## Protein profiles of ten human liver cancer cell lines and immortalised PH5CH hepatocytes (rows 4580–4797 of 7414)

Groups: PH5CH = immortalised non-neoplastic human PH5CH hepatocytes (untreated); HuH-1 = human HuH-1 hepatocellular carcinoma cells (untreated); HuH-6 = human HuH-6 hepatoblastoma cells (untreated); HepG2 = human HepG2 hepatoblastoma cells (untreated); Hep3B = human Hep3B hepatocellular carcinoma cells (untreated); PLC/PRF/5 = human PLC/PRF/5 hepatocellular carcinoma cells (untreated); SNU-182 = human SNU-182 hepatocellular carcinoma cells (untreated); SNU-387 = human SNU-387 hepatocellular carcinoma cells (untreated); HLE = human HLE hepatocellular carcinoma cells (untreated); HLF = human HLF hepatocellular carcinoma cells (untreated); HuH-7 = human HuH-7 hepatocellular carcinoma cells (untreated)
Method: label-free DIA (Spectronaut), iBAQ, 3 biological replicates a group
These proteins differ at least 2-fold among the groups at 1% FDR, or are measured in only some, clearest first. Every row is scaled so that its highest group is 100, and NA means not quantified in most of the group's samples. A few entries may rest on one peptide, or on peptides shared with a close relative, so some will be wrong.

Gene,PH5CH,HuH-1,HuH-6,HepG2,Hep3B,PLC/PRF/5,SNU-182,SNU-387,HLE,HLF,HuH-7
ACP2,31,29,23,43,100,95,38,21,24,39,51
MMRN2,36,76,89,100,33,81,72,8,49,27,NA
HMGB2,78,39,56,100,60,40,24,81,85,83,87
TPRKB,54,100,73,60,41,57,80,37,87,84,33
TPI1,72,86,56,56,52,75,29,96,100,67,79
DNAJB9,NA,NA,15,70,26,100,51,26,NA,NA,72
GGCT,70,60,66,44,100,66,66,58,36,38,35
BCL10,38,20,33,23,29,31,24,100,65,47,15
TPP1,21,52,37,100,79,82,54,46,29,35,29
GALNT10,38,34,48,29,3,40,39,100,21,20,30
UTP15,43,72,77,100,46,91,58,22,91,77,51
PRKAG2,17,NA,NA,NA,NA,84,47,22,88,100,NA
SLC25A29,100,NA,53,23,37,69,40,NA,13,NA,NA
RHBDF2,33,21,36,100,99,86,NA,20,77,96,21
COA8,10,55,32,18,NA,NA,100,NA,NA,NA,NA
ARID1B,35,33,24,71,45,54,100,43,33,44,47
TTLL12,46,100,74,87,93,74,41,43,40,46,62
ATP6V0A1,44,85,37,52,36,83,67,32,100,67,56
FBXO9,31,74,17,52,100,51,6,5,33,34,55
RABGGTA,37,42,42,100,35,43,51,44,33,42,63
EPDR1,23,48,NA,42,13,5,NA,100,36,9,NA
USP32,48,35,42,50,57,65,22,40,100,94,59
CPNE8,55,66,42,38,27,100,65,63,53,45,53
TBC1D15,60,79,76,32,64,100,63,86,93,77,95
ATP7A,22,24,11,21,19,27,28,100,20,31,15
PFDN5,54,28,14,11,40,20,40,77,100,28,41
HERC2,90,62,47,24,43,100,54,29,71,63,36
TMA7,43,81,83,56,34,78,33,14,44,34,100
MALT1,60,21,42,58,38,56,70,100,94,87,37
SETD1A,92,28,56,87,100,41,85,46,70,80,59
XPR1,36,8,95,33,72,86,100,NA,43,59,39
FBXO3,29,73,84,100,57,51,88,18,84,64,45
PRKAB2,15,39,79,100,54,20,68,55,31,89,69
RAP1B,45,61,62,33,39,41,62,100,58,45,50
ISCA1,36,80,57,53,38,66,29,50,35,32,100
SPON1,NA,NA,9,23,19,NA,48,100,NA,NA,NA
AGMO,NA,60,NA,NA,100,16,NA,NA,NA,NA,35
GMPPB,44,100,69,45,57,92,50,44,86,84,79
DAXX,92,53,56,76,100,79,36,46,88,94,46
SNX5,32,50,100,57,57,33,46,71,68,50,69
MASTL,80,63,100,23,43,79,27,58,97,95,67
CARMIL1,40,44,90,21,89,62,36,12,100,71,15
MAPKAP1,46,100,18,69,52,28,89,11,7,17,71
DCUN1D1,56,72,47,45,79,100,54,47,42,36,70
CARNMT1,26,100,49,42,43,86,32,41,44,52,64
TOR1AIP1,100,36,49,70,99,57,42,90,65,90,73
PRRC1,31,40,36,51,26,59,86,100,62,38,51
AGO2,69,48,84,62,100,26,93,48,55,50,46
DIXDC1,NA,68,24,61,50,100,7,NA,28,20,69
RALGPS2,50,17,70,36,76,100,85,59,66,51,46
CASP6,44,75,100,38,87,50,85,32,18,35,79
RECQL,51,49,47,39,49,85,56,100,66,61,44
PYCR2,67,35,54,100,46,94,86,73,26,53,48
ZNF281,69,69,40,35,100,30,93,31,53,39,79
NAXE,39,100,41,41,39,81,78,43,41,51,45
COA6,42,85,53,100,99,80,41,28,26,39,38
DDA1,79,39,61,81,33,23,49,33,49,44,100
RAB5B,59,60,40,41,34,72,68,100,73,58,70
ENG,46,NA,25,NA,NA,NA,NA,NA,100,98,NA
PEX10,22,13,51,16,66,60,100,79,50,23,44
CCDC106,72,100,60,50,58,33,29,38,45,60,34
DBT,42,79,58,77,48,49,80,100,38,31,77
DNAJC11,41,97,87,83,43,60,100,45,47,48,54
ISY1,97,68,36,42,100,21,50,72,63,36,52
CADM1,21,NA,60,81,NA,NA,100,66,65,50,18
RABL3,67,77,52,53,94,58,86,100,24,24,54
KIF22,100,43,58,57,91,39,33,43,62,68,65
ULK1,89,60,27,14,74,65,81,65,75,70,100
MRPL39,50,65,63,100,51,62,50,36,59,54,44
NSD3,100,31,20,27,49,49,33,23,42,40,62
TRAF7,46,100,14,38,79,31,31,94,29,64,21
SVIP,33,32,26,27,100,47,31,NA,30,27,98
KLC1,86,43,52,60,50,64,100,71,70,70,65
MAPKAPK2,69,39,62,39,49,36,59,100,47,48,49
AAMDC,16,19,32,13,13,15,18,100,26,20,46
HIVEP1,64,NA,NA,20,NA,NA,100,19,6,20,NA
LSM1,75,28,22,37,100,70,48,62,80,48,97
MAD2L1BP,73,8,48,56,100,16,12,45,6,18,29
CTCF,30,100,78,87,34,61,29,16,61,78,77
OCRL,53,49,21,22,59,83,100,58,90,92,33
PHAX,71,75,39,30,45,43,55,65,100,76,45
PIP5K1A,48,21,41,25,35,21,98,25,53,100,24
PTPN11,80,48,54,66,100,89,81,42,69,79,99
PTPRS,26,NA,NA,100,4,10,23,38,18,NA,NA
NOL12,28,83,53,39,36,49,15,18,39,100,27
NKIRAS2,31,41,40,100,65,55,92,22,39,42,50
HAS1,63,100,89,77,69,81,78,28,88,87,93
LGALSL,22,68,89,62,63,68,55,44,41,26,100
EEF1B2,70,61,53,45,100,37,58,67,52,50,77
EIF1B,16,93,87,100,45,73,34,5,35,27,96
GNL3,52,73,79,81,36,50,43,29,100,61,41
VPS29,45,67,45,52,38,100,63,74,78,91,46
KLHL18,37,7,61,15,32,6,32,43,100,45,66
SLC25A21,NA,NA,NA,11,7,NA,100,NA,3,11,NA
LAGE3,33,65,29,38,27,100,32,29,92,75,24
CCDC90B,28,10,86,48,60,47,77,87,100,68,36
PARS2,62,57,100,80,46,84,84,21,12,18,69
MTCL3,17,19,NA,NA,NA,9,12,34,100,64,12
CIP2A,72,57,50,27,50,32,38,39,46,47,100
AKAP8L,55,53,71,100,65,56,52,19,53,51,70
NFATC3,35,82,58,100,15,23,51,NA,37,74,44
GPC6,8,60,67,100,88,82,60,NA,11,19,77
CACUL1,100,75,41,47,21,56,68,32,66,65,40
NDUFS3,39,64,44,100,54,62,39,57,54,48,48
PYROXD2,NA,NA,17,NA,NA,NA,68,100,NA,NA,NA
ASB15,NA,NA,52,NA,NA,NA,NA,100,NA,NA,15
CLPTM1,49,59,44,32,40,100,48,48,63,63,74
HIRIP3,77,37,33,54,100,31,48,61,62,89,28
ALKBH7,34,36,32,100,60,33,17,77,34,67,45
TMEM70,64,70,55,49,70,100,48,22,51,37,70
SLC7A1,98,45,83,100,44,31,54,41,43,87,22
AFG3L2,45,61,34,64,34,60,100,55,41,48,52
ALDOC,40,45,23,36,29,36,63,100,45,48,42
IDH3B,62,68,61,73,32,64,100,64,51,50,90
RAB41,23,50,51,66,26,64,47,100,38,37,42
SSBP1,67,94,82,39,35,100,89,90,42,26,52
DYNC2LI1,45,10,25,26,19,42,100,NA,43,47,NA
CRK,88,98,54,59,100,35,48,83,56,76,79
TSHZ3,NA,NA,NA,NA,4,NA,4,NA,86,100,NA
MAPRE1,47,57,62,44,56,49,44,75,90,100,57
USP8,57,100,69,32,57,60,32,50,31,35,38
SLIT3,22,NA,41,NA,NA,NA,8,NA,100,78,NA
AMMECR1,17,13,86,NA,10,22,97,NA,100,80,35
CIAO2A,42,100,64,72,41,88,40,66,32,28,37
SRBD1,30,36,100,73,27,48,71,35,41,42,32
QRSL1,43,63,61,62,84,100,27,22,84,66,77
RAB28,54,48,26,29,67,85,53,67,76,100,77
EEF1A1,47,82,67,61,66,100,50,83,88,84,68
AAAS,58,89,80,60,59,100,52,41,85,75,69
CDV3,100,51,60,36,89,33,58,61,65,61,65
MINDY1,NA,100,10,26,51,39,NA,24,NA,47,NA
KXD1,100,38,65,12,48,40,42,87,81,84,40
IST1,56,53,47,100,64,39,53,54,37,46,92
NHLRC3,NA,34,50,45,20,100,36,17,25,22,72
SGPP1,38,38,41,59,13,100,58,82,93,38,25
TNPO1,72,100,58,44,50,47,75,60,83,75,50
INTS7,49,45,33,41,41,49,29,100,56,60,46
MRPS35,50,78,76,100,29,65,60,38,48,44,48
SLC19A3,3,10,NA,6,19,24,4,NA,4,NA,100
ITFG1,9,43,81,81,68,60,100,29,39,25,89
USP37,100,70,19,30,75,11,NA,NA,66,79,24
DNAJC2,71,95,61,42,54,100,54,64,38,38,66
BCKDHB,17,38,23,57,29,100,48,28,32,23,23
LRRC41,20,25,54,73,14,60,100,42,38,18,30
MISP3,NA,94,NA,32,27,100,NA,NA,NA,NA,NA
POLDIP2,62,100,94,90,84,100,64,39,56,61,84
AUP1,40,61,46,69,56,100,48,42,59,50,40
GIGYF1,51,81,37,52,19,55,46,69,28,34,100
ZNF516,NA,17,40,44,46,14,15,3,14,10,100
LRRFIP1,54,31,37,34,47,25,43,100,23,39,42
CDK11B,64,44,83,61,100,65,42,50,69,64,57
PSD3,NA,NA,NA,7,39,NA,NA,100,70,37,21
MAP4K3,31,27,35,48,31,59,47,16,100,45,38
PCSK5,NA,46,100,9,NA,NA,NA,NA,NA,NA,NA
NPHP3,14,18,45,21,NA,100,90,18,54,66,NA
COPB2,46,62,78,72,69,100,78,89,43,50,73
DNAJC9,94,44,33,47,47,37,36,56,100,72,44
PGM5,NA,NA,97,NA,11,NA,100,NA,NA,19,NA
PRR11,63,6,21,25,81,32,20,100,86,67,56
DUSP11,35,82,100,88,57,91,96,14,39,57,59
STK24,69,52,85,46,100,71,54,97,42,51,58
OSMR,NA,NA,NA,6,NA,NA,NA,100,NA,NA,NA
SMARCB1,52,69,67,66,65,53,63,42,100,95,75
NAA50,86,78,73,52,67,71,62,41,90,100,66
LRIF1,29,70,73,100,47,25,60,22,19,29,26
USP13,47,63,47,84,31,34,27,42,100,82,40
UTP14A,60,77,86,78,51,52,75,42,100,79,40
RIOX1,90,58,NA,86,62,68,94,57,100,72,27
ANKRD11,100,21,54,64,33,13,22,63,64,60,48
OSCP1,31,39,41,36,44,100,52,70,37,31,67
MTG1,55,64,93,100,40,41,58,40,48,54,30
YIPF4,34,41,52,55,36,67,59,100,38,24,38
MRPL28,44,94,66,100,41,50,46,32,50,55,48
JMJD4,NA,84,81,11,51,96,13,NA,71,100,41
RXRA,57,100,81,95,93,38,42,59,36,36,92
SUCLA2,76,38,43,91,33,100,87,78,46,31,49
ARMC1,92,69,83,100,35,53,100,40,78,64,99
KCTD6,NA,NA,17,NA,NA,100,9,NA,10,NA,7
KCTD10,89,57,100,14,52,36,81,52,37,87,28
PAOX,25,100,NA,NA,NA,37,30,82,18,42,43
ARMCX3,38,NA,59,52,43,64,100,67,49,47,44
PMS2P11,49,28,23,21,42,30,23,100,27,25,19
TSPYL1,70,50,41,100,85,60,72,33,86,70,51
PRDX5,49,80,57,55,85,93,56,100,49,36,45
RAP1GDS1,100,51,42,73,46,46,66,78,62,68,35
STAT1,46,48,54,37,40,74,100,74,52,65,43
CEP41,100,35,34,27,70,44,86,81,43,54,63
ARMT1,27,43,43,77,58,85,74,39,30,42,100
TECPR1,10,51,42,60,14,100,50,42,NA,8,11
WAPL,98,100,90,75,73,53,55,43,76,84,57
MIGA1,NA,66,NA,26,13,100,25,43,42,54,23
SLC35A1,NA,30,NA,41,35,100,10,59,NA,9,51
USP47,52,55,49,57,65,36,96,50,96,100,46
SLC36A1,12,26,100,15,9,NA,18,NA,19,18,29
MAPK8,62,56,67,43,31,35,100,40,24,43,64
NUMB,73,51,35,42,51,49,68,100,58,50,43
FRMD8,46,48,63,58,100,92,26,63,70,62,42
DYNC1I2,55,50,31,45,47,62,60,100,50,41,63
RFXANK,56,27,11,40,95,100,48,14,37,35,77
MRPL4,50,69,61,100,47,52,44,32,47,47,42
CBX3,96,65,63,44,100,34,47,50,62,54,57
ARHGAP1,38,41,49,55,100,72,49,82,57,75,44
ABHD12,45,31,100,34,42,32,42,53,43,48,56
ELP4,61,100,35,31,38,41,55,41,64,70,76
NFIB,45,21,NA,NA,NA,NA,40,100,50,28,NA
ARMC5,73,9,30,31,30,29,100,27,48,62,27
LIG4,38,25,39,14,35,100,34,27,6,23,23
SMPDL3A,NA,NA,82,60,18,80,NA,NA,NA,NA,100
TVP23B,NA,40,9,52,14,88,100,NA,50,47,42
CEP85,84,76,86,46,29,35,63,100,78,86,70
PRCC,56,93,64,47,100,54,38,36,52,54,66
MAP3K1,53,78,17,70,54,9,100,17,18,36,50
ZNF148,100,61,30,33,66,36,55,75,56,47,80
NUTF2,59,41,31,51,55,24,100,63,58,38,91
NAE1,39,71,55,59,47,62,87,100,84,74,63
VDAC3,62,75,38,75,59,100,60,48,68,53,99
SSBP2,48,20,59,16,27,NA,44,100,39,26,33
MRTFA,90,26,75,55,100,31,31,69,51,60,15